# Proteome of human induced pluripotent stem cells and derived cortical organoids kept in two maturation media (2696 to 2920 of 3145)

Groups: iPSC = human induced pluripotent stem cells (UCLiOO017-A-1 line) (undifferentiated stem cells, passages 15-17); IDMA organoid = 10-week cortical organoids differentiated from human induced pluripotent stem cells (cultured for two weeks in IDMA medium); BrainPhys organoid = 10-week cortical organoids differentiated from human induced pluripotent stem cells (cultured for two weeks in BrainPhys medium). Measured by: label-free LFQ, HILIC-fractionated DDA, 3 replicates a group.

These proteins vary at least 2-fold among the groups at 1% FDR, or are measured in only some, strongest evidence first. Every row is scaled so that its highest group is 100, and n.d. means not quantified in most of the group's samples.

  UQCR10; iPSC = n.d., IDMA organoid = 68, BrainPhys organoid = 100
  ISLR2; iPSC = n.d., IDMA organoid = 62, BrainPhys organoid = 100
  PRKCE; iPSC = n.d., IDMA organoid = 70, BrainPhys organoid = 100
  NRXN2; iPSC = n.d., IDMA organoid = 100, BrainPhys organoid = 76
  DYNC1I1; iPSC = n.d., IDMA organoid = 100, BrainPhys organoid = 75
  GFAP; iPSC = n.d., IDMA organoid = 100, BrainPhys organoid = 72
  NSG2; iPSC = n.d., IDMA organoid = 100, BrainPhys organoid = 69
  TOM1L2; iPSC = n.d., IDMA organoid = 70, BrainPhys organoid = 100
  NRCAM; iPSC = n.d., IDMA organoid = 100, BrainPhys organoid = 69
  CLVS2; iPSC = n.d., IDMA organoid = 73, BrainPhys organoid = 100
  RAB9B; iPSC = n.d., IDMA organoid = 100, BrainPhys organoid = 66
  PTN; iPSC = n.d., IDMA organoid = 73, BrainPhys organoid = 100
  ACTN2; iPSC = n.d., IDMA organoid = 100, BrainPhys organoid = 70
  NTRK2; iPSC = n.d., IDMA organoid = 100, BrainPhys organoid = 72
  NCAM2; iPSC = n.d., IDMA organoid = 72, BrainPhys organoid = 100
  BLTP1; iPSC = n.d., IDMA organoid = 71, BrainPhys organoid = 100
  CYRIA; iPSC = n.d., IDMA organoid = 100, BrainPhys organoid = 73
  SCD5; iPSC = n.d., IDMA organoid = 75, BrainPhys organoid = 100
  KALRN; iPSC = n.d., IDMA organoid = 76, BrainPhys organoid = 100
  PIP4P1; iPSC = n.d., IDMA organoid = 76, BrainPhys organoid = 100
  PDE1A; iPSC = n.d., IDMA organoid = 100, BrainPhys organoid = 69
  PDCD4; iPSC = 100, IDMA organoid = 72, BrainPhys organoid = n.d.
  DPP10; iPSC = n.d., IDMA organoid = 72, BrainPhys organoid = 100
  ADRA2A; iPSC = n.d., IDMA organoid = 73, BrainPhys organoid = 100
  SCN2A; iPSC = n.d., IDMA organoid = 72, BrainPhys organoid = 100
  BSN; iPSC = n.d., IDMA organoid = 73, BrainPhys organoid = 100
  CHL1; iPSC = n.d., IDMA organoid = 100, BrainPhys organoid = 65
  SLC1A4; iPSC = n.d., IDMA organoid = 75, BrainPhys organoid = 100
  EFNB2; iPSC = n.d., IDMA organoid = 100, BrainPhys organoid = 78
  PCLO; iPSC = n.d., IDMA organoid = 100, BrainPhys organoid = 78
  MOXD1; iPSC = n.d., IDMA organoid = 70, BrainPhys organoid = 100
  CD81; iPSC = n.d., IDMA organoid = 81, BrainPhys organoid = 100
  GPRIN3; iPSC = n.d., IDMA organoid = 100, BrainPhys organoid = 75
  ARL6IP5; iPSC = n.d., IDMA organoid = 68, BrainPhys organoid = 100
  CSDC2; iPSC = n.d., IDMA organoid = 81, BrainPhys organoid = 100
  NCAN; iPSC = n.d., IDMA organoid = 100, BrainPhys organoid = 82
  OPHN1; iPSC = n.d., IDMA organoid = 79, BrainPhys organoid = 100
  OPCML; iPSC = n.d., IDMA organoid = 74, BrainPhys organoid = 100
  PRKCG; iPSC = n.d., IDMA organoid = 70, BrainPhys organoid = 100
  ATP1B2; iPSC = n.d., IDMA organoid = 72, BrainPhys organoid = 100
  CD200; iPSC = n.d., IDMA organoid = 100, BrainPhys organoid = 80
  AKT3; iPSC = n.d., IDMA organoid = 100, BrainPhys organoid = 78
  PEX11B; iPSC = n.d., IDMA organoid = 73, BrainPhys organoid = 100
  PSD3; iPSC = n.d., IDMA organoid = 100, BrainPhys organoid = 84
  PIK3R1; iPSC = n.d., IDMA organoid = 100, BrainPhys organoid = 79
  CASKIN1; iPSC = n.d., IDMA organoid = 100, BrainPhys organoid = 83
  GRIA3; iPSC = n.d., IDMA organoid = 79, BrainPhys organoid = 100
  MVB12B; iPSC = n.d., IDMA organoid = 100, BrainPhys organoid = 82
  SIRT2; iPSC = n.d., IDMA organoid = 100, BrainPhys organoid = 81
  PANX1; iPSC = n.d., IDMA organoid = 80, BrainPhys organoid = 100
  NEFL; iPSC = n.d., IDMA organoid = 75, BrainPhys organoid = 100
  SRCIN1; iPSC = n.d., IDMA organoid = 82, BrainPhys organoid = 100
  COMMD2; iPSC = n.d., IDMA organoid = 79, BrainPhys organoid = 100
  PLPPR4; iPSC = n.d., IDMA organoid = 81, BrainPhys organoid = 100
  STXBP5; iPSC = n.d., IDMA organoid = 85, BrainPhys organoid = 100
  ROBO2; iPSC = n.d., IDMA organoid = 100, BrainPhys organoid = 83
  HSP90AB4P; iPSC = n.d., IDMA organoid = 84, BrainPhys organoid = 100
  FYN; iPSC = n.d., IDMA organoid = 86, BrainPhys organoid = 100
  EFNB1; iPSC = n.d., IDMA organoid = 100, BrainPhys organoid = 87
  SNAP25; iPSC = n.d., IDMA organoid = 82, BrainPhys organoid = 100
  SLC35F1; iPSC = n.d., IDMA organoid = 83, BrainPhys organoid = 100
  SLC8A2; iPSC = n.d., IDMA organoid = 87, BrainPhys organoid = 100
  EFR3B; iPSC = n.d., IDMA organoid = 85, BrainPhys organoid = 100
  UBE2L6; iPSC = n.d., IDMA organoid = 100, BrainPhys organoid = 84
  CORO2B; iPSC = n.d., IDMA organoid = 86, BrainPhys organoid = 100
  NMT2; iPSC = n.d., IDMA organoid = 100, BrainPhys organoid = 84
  ATP9A; iPSC = n.d., IDMA organoid = 82, BrainPhys organoid = 100
  FAM171B; iPSC = n.d., IDMA organoid = 85, BrainPhys organoid = 100
  RGS7; iPSC = n.d., IDMA organoid = 100, BrainPhys organoid = 85
  ABAT; iPSC = n.d., IDMA organoid = 100, BrainPhys organoid = 86
  CNRIP1; iPSC = n.d., IDMA organoid = 100, BrainPhys organoid = 83
  GDA; iPSC = n.d., IDMA organoid = 82, BrainPhys organoid = 100
  SFXN3; iPSC = n.d., IDMA organoid = 87, BrainPhys organoid = 100
  MGLL; iPSC = n.d., IDMA organoid = 100, BrainPhys organoid = 86
  FRRS1L; iPSC = n.d., IDMA organoid = 88, BrainPhys organoid = 100
  AKR1C2; iPSC = n.d., IDMA organoid = 100, BrainPhys organoid = 87
  NTM; iPSC = n.d., IDMA organoid = 87, BrainPhys organoid = 100
  CELF2; iPSC = n.d., IDMA organoid = 88, BrainPhys organoid = 100
  SYNGR3; iPSC = n.d., IDMA organoid = 88, BrainPhys organoid = 100
  RYR2; iPSC = n.d., IDMA organoid = 87, BrainPhys organoid = 100
  FSD1L; iPSC = n.d., IDMA organoid = 100, BrainPhys organoid = 88
  PHYHIPL; iPSC = n.d., IDMA organoid = 100, BrainPhys organoid = 88
  CNTFR; iPSC = n.d., IDMA organoid = 86, BrainPhys organoid = 100
  PHYHIP; iPSC = n.d., IDMA organoid = 91, BrainPhys organoid = 100
  STK32C; iPSC = n.d., IDMA organoid = 100, BrainPhys organoid = 89
  GSDME; iPSC = n.d., IDMA organoid = 100, BrainPhys organoid = 90
  TECPR1; iPSC = n.d., IDMA organoid = 89, BrainPhys organoid = 100
  PPP2R5B; iPSC = n.d., IDMA organoid = 91, BrainPhys organoid = 100
  SDR39U1; iPSC = n.d., IDMA organoid = 89, BrainPhys organoid = 100
  GUCY1B1; iPSC = n.d., IDMA organoid = 100, BrainPhys organoid = 90
  GNAZ; iPSC = n.d., IDMA organoid = 89, BrainPhys organoid = 100
  STX1A; iPSC = n.d., IDMA organoid = 90, BrainPhys organoid = 100
  SAT2; iPSC = n.d., IDMA organoid = 91, BrainPhys organoid = 100
  LYRM7; iPSC = n.d., IDMA organoid = 90, BrainPhys organoid = 100
  ACTL6B; iPSC = n.d., IDMA organoid = 90, BrainPhys organoid = 100
  CADM3; iPSC = n.d., IDMA organoid = 100, BrainPhys organoid = 92
  IDS; iPSC = n.d., IDMA organoid = 90, BrainPhys organoid = 100
  MAPK8IP3; iPSC = n.d., IDMA organoid = 100, BrainPhys organoid = 91
  GNPDA2; iPSC = n.d., IDMA organoid = 91, BrainPhys organoid = 100
  RAB29; iPSC = n.d., IDMA organoid = 92, BrainPhys organoid = 100
  SPIRE1; iPSC = n.d., IDMA organoid = 93, BrainPhys organoid = 100
  TENM4; iPSC = n.d., IDMA organoid = 92, BrainPhys organoid = 100
  DOCK3; iPSC = n.d., IDMA organoid = 93, BrainPhys organoid = 100
  C2CD2L; iPSC = n.d., IDMA organoid = 100, BrainPhys organoid = 94
  SNAP91; iPSC = n.d., IDMA organoid = 100, BrainPhys organoid = 94
  MPP3; iPSC = n.d., IDMA organoid = 94, BrainPhys organoid = 100
  PRKCB; iPSC = n.d., IDMA organoid = 94, BrainPhys organoid = 100
  PRICKLE2; iPSC = n.d., IDMA organoid = 100, BrainPhys organoid = 94
  SGIP1; iPSC = n.d., IDMA organoid = 96, BrainPhys organoid = 100
  TANC2; iPSC = n.d., IDMA organoid = 100, BrainPhys organoid = 95
  PLXNA4; iPSC = n.d., IDMA organoid = 95, BrainPhys organoid = 100
  ANKRD44; iPSC = n.d., IDMA organoid = 100, BrainPhys organoid = 95
  SYNJ1; iPSC = n.d., IDMA organoid = 100, BrainPhys organoid = 96
  TPPP; iPSC = n.d., IDMA organoid = 100, BrainPhys organoid = 97
  MAP6; iPSC = n.d., IDMA organoid = 100, BrainPhys organoid = 96
  PITPNC1; iPSC = n.d., IDMA organoid = 97, BrainPhys organoid = 100
  GABBR1; iPSC = n.d., IDMA organoid = 96, BrainPhys organoid = 100
  CLVS1; iPSC = n.d., IDMA organoid = 100, BrainPhys organoid = 97
  SRGAP3; iPSC = n.d., IDMA organoid = 100, BrainPhys organoid = 97
  DTX3; iPSC = n.d., IDMA organoid = 97, BrainPhys organoid = 100
  CDH13; iPSC = n.d., IDMA organoid = 98, BrainPhys organoid = 100
  DNAJC6; iPSC = n.d., IDMA organoid = 98, BrainPhys organoid = 100
  GRIA2; iPSC = n.d., IDMA organoid = 100, BrainPhys organoid = 98
  ATP8A2; iPSC = n.d., IDMA organoid = 99, BrainPhys organoid = 100
  BMPR2; iPSC = n.d., IDMA organoid = 100, BrainPhys organoid = 98
  GNB4; iPSC = n.d., IDMA organoid = 99, BrainPhys organoid = 100
  PLCB1; iPSC = n.d., IDMA organoid = 99, BrainPhys organoid = 100
  CTNNA2; iPSC = n.d., IDMA organoid = 100, BrainPhys organoid = 99
  SYNGAP1; iPSC = n.d., IDMA organoid = 100, BrainPhys organoid = 100
  CEP131; iPSC = 100, IDMA organoid = n.d., BrainPhys organoid = n.d.
  TMEM256; iPSC = 100, IDMA organoid = n.d., BrainPhys organoid = n.d.
  VAMP8; iPSC = 100, IDMA organoid = n.d., BrainPhys organoid = n.d.
  KMT2D; iPSC = 100, IDMA organoid = n.d., BrainPhys organoid = n.d.
  DPY30; iPSC = 100, IDMA organoid = n.d., BrainPhys organoid = n.d.
  LAMA5; iPSC = 100, IDMA organoid = n.d., BrainPhys organoid = n.d.
  DSP; iPSC = 100, IDMA organoid = n.d., BrainPhys organoid = n.d.
  MYL9; iPSC = 100, IDMA organoid = n.d., BrainPhys organoid = n.d.
  NKAP; iPSC = 100, IDMA organoid = n.d., BrainPhys organoid = n.d.
  MGA; iPSC = 100, IDMA organoid = n.d., BrainPhys organoid = n.d.
  QSER1; iPSC = 100, IDMA organoid = n.d., BrainPhys organoid = n.d.
  NFAT5; iPSC = 100, IDMA organoid = n.d., BrainPhys organoid = n.d.
  GAL; iPSC = 100, IDMA organoid = n.d., BrainPhys organoid = n.d.
  GINS2; iPSC = 100, IDMA organoid = n.d., BrainPhys organoid = n.d.
  RBMS1; iPSC = 100, IDMA organoid = n.d., BrainPhys organoid = n.d.
  GCC2; iPSC = 100, IDMA organoid = n.d., BrainPhys organoid = n.d.
  SFRP2; iPSC = 100, IDMA organoid = n.d., BrainPhys organoid = n.d.
  SLC7A3; iPSC = 100, IDMA organoid = n.d., BrainPhys organoid = n.d.
  POMP; iPSC = 100, IDMA organoid = n.d., BrainPhys organoid = n.d.
  RYBP; iPSC = 100, IDMA organoid = n.d., BrainPhys organoid = n.d.
  AKR1D1; iPSC = n.d., IDMA organoid = 100, BrainPhys organoid = n.d.
  L1TD1; iPSC = 100, IDMA organoid = n.d., BrainPhys organoid = n.d.
  H2BC17; iPSC = 100, IDMA organoid = n.d., BrainPhys organoid = n.d.
  SCAMP2; iPSC = 100, IDMA organoid = n.d., BrainPhys organoid = n.d.
  KIF15; iPSC = 100, IDMA organoid = n.d., BrainPhys organoid = n.d.
  CENPF; iPSC = 100, IDMA organoid = n.d., BrainPhys organoid = n.d.
  PTPN13; iPSC = 100, IDMA organoid = n.d., BrainPhys organoid = n.d.
  TJP2; iPSC = 100, IDMA organoid = n.d., BrainPhys organoid = n.d.
  ALMS1; iPSC = 100, IDMA organoid = n.d., BrainPhys organoid = n.d.
  MXRA7; iPSC = 100, IDMA organoid = n.d., BrainPhys organoid = n.d.
  JMJD1C; iPSC = 100, IDMA organoid = n.d., BrainPhys organoid = n.d.
  KNTC1; iPSC = 100, IDMA organoid = n.d., BrainPhys organoid = n.d.
  FN1; iPSC = 100, IDMA organoid = n.d., BrainPhys organoid = n.d.
  WDHD1; iPSC = 100, IDMA organoid = n.d., BrainPhys organoid = n.d.
  LAMA1; iPSC = 100, IDMA organoid = n.d., BrainPhys organoid = n.d.
  CGNL1; iPSC = 100, IDMA organoid = n.d., BrainPhys organoid = n.d.
  ERAL1; iPSC = 100, IDMA organoid = n.d., BrainPhys organoid = n.d.
  CYBA; iPSC = 100, IDMA organoid = n.d., BrainPhys organoid = n.d.
  RBPMS; iPSC = 100, IDMA organoid = n.d., BrainPhys organoid = n.d.
  FKBP11; iPSC = 100, IDMA organoid = n.d., BrainPhys organoid = n.d.
  LAMC1; iPSC = 100, IDMA organoid = n.d., BrainPhys organoid = n.d.
  ERH; iPSC = 100, IDMA organoid = n.d., BrainPhys organoid = n.d.
  SLC29A1; iPSC = 100, IDMA organoid = n.d., BrainPhys organoid = n.d.
  PYCARD; iPSC = 100, IDMA organoid = n.d., BrainPhys organoid = n.d.
  CGN; iPSC = 100, IDMA organoid = n.d., BrainPhys organoid = n.d.
  PRSS8; iPSC = 100, IDMA organoid = n.d., BrainPhys organoid = n.d.
  RPL22L1; iPSC = 100, IDMA organoid = n.d., BrainPhys organoid = n.d.
  HSPG2; iPSC = 100, IDMA organoid = n.d., BrainPhys organoid = n.d.
  IFITM3; iPSC = 100, IDMA organoid = n.d., BrainPhys organoid = n.d.
  TEAD4/TEAD1; iPSC = 100, IDMA organoid = n.d., BrainPhys organoid = n.d.
  SINHCAF; iPSC = 100, IDMA organoid = n.d., BrainPhys organoid = n.d.
  LUZP1; iPSC = 100, IDMA organoid = n.d., BrainPhys organoid = n.d.
  SPCS1; iPSC = 100, IDMA organoid = n.d., BrainPhys organoid = n.d.
  CSPG5; iPSC = n.d., IDMA organoid = 100, BrainPhys organoid = n.d.
  MT-CO1; iPSC = n.d., IDMA organoid = n.d., BrainPhys organoid = 100
  SNRPE; iPSC = 100, IDMA organoid = n.d., BrainPhys organoid = n.d.
  NECAP2; iPSC = 100, IDMA organoid = n.d., BrainPhys organoid = n.d.
  CHD7; iPSC = 100, IDMA organoid = n.d., BrainPhys organoid = n.d.
  KIF20B; iPSC = 100, IDMA organoid = n.d., BrainPhys organoid = n.d.
  S100A11; iPSC = 100, IDMA organoid = n.d., BrainPhys organoid = n.d.
  LTV1; iPSC = 100, IDMA organoid = n.d., BrainPhys organoid = n.d.
  KIAA1671; iPSC = 100, IDMA organoid = n.d., BrainPhys organoid = n.d.
  FANCD2; iPSC = 100, IDMA organoid = n.d., BrainPhys organoid = n.d.
  SH3BP1; iPSC = 100, IDMA organoid = n.d., BrainPhys organoid = n.d.
  ASPM; iPSC = 100, IDMA organoid = n.d., BrainPhys organoid = n.d.
  WDR62; iPSC = 100, IDMA organoid = n.d., BrainPhys organoid = n.d.
  SEMA6A; iPSC = 100, IDMA organoid = n.d., BrainPhys organoid = n.d.
  CDH1; iPSC = 100, IDMA organoid = n.d., BrainPhys organoid = n.d.
  KIF2C; iPSC = 100, IDMA organoid = n.d., BrainPhys organoid = n.d.
  USP28; iPSC = 100, IDMA organoid = n.d., BrainPhys organoid = n.d.
  LSR; iPSC = 100, IDMA organoid = n.d., BrainPhys organoid = n.d.
  TRIP10; iPSC = 100, IDMA organoid = n.d., BrainPhys organoid = n.d.
  CHTF18; iPSC = 100, IDMA organoid = n.d., BrainPhys organoid = n.d.
  ANKHD1; iPSC = 100, IDMA organoid = n.d., BrainPhys organoid = n.d.
  BEND3; iPSC = 100, IDMA organoid = n.d., BrainPhys organoid = n.d.
  ZNF483; iPSC = 100, IDMA organoid = n.d., BrainPhys organoid = n.d.
  SRFBP1; iPSC = 100, IDMA organoid = n.d., BrainPhys organoid = n.d.
  SKA3; iPSC = 100, IDMA organoid = n.d., BrainPhys organoid = n.d.
  VRK2; iPSC = 100, IDMA organoid = n.d., BrainPhys organoid = n.d.
  SASS6; iPSC = 100, IDMA organoid = n.d., BrainPhys organoid = n.d.
  CCNB2; iPSC = 100, IDMA organoid = n.d., BrainPhys organoid = n.d.
  NUF2; iPSC = 100, IDMA organoid = n.d., BrainPhys organoid = n.d.
  LRCH4; iPSC = 100, IDMA organoid = n.d., BrainPhys organoid = n.d.
  CCNB1; iPSC = 100, IDMA organoid = n.d., BrainPhys organoid = n.d.
  TRIP6; iPSC = 100, IDMA organoid = n.d., BrainPhys organoid = n.d.
  DPPA4; iPSC = 100, IDMA organoid = n.d., BrainPhys organoid = n.d.
  HAUS1; iPSC = 100, IDMA organoid = n.d., BrainPhys organoid = n.d.
  SNAP23; iPSC = 100, IDMA organoid = n.d., BrainPhys organoid = n.d.
  UTP25; iPSC = 100, IDMA organoid = n.d., BrainPhys organoid = n.d.
  COL18A1; iPSC = 100, IDMA organoid = n.d., BrainPhys organoid = n.d.
  PRIM2; iPSC = 100, IDMA organoid = n.d., BrainPhys organoid = n.d.
  ARID3A; iPSC = 100, IDMA organoid = n.d., BrainPhys organoid = n.d.
  OBSL1; iPSC = 100, IDMA organoid = n.d., BrainPhys organoid = n.d.
  ARHGEF16; iPSC = 100, IDMA organoid = n.d., BrainPhys organoid = n.d.
  CD2AP; iPSC = 100, IDMA organoid = n.d., BrainPhys organoid = n.d.
  PKP2; iPSC = 100, IDMA organoid = n.d., BrainPhys organoid = n.d.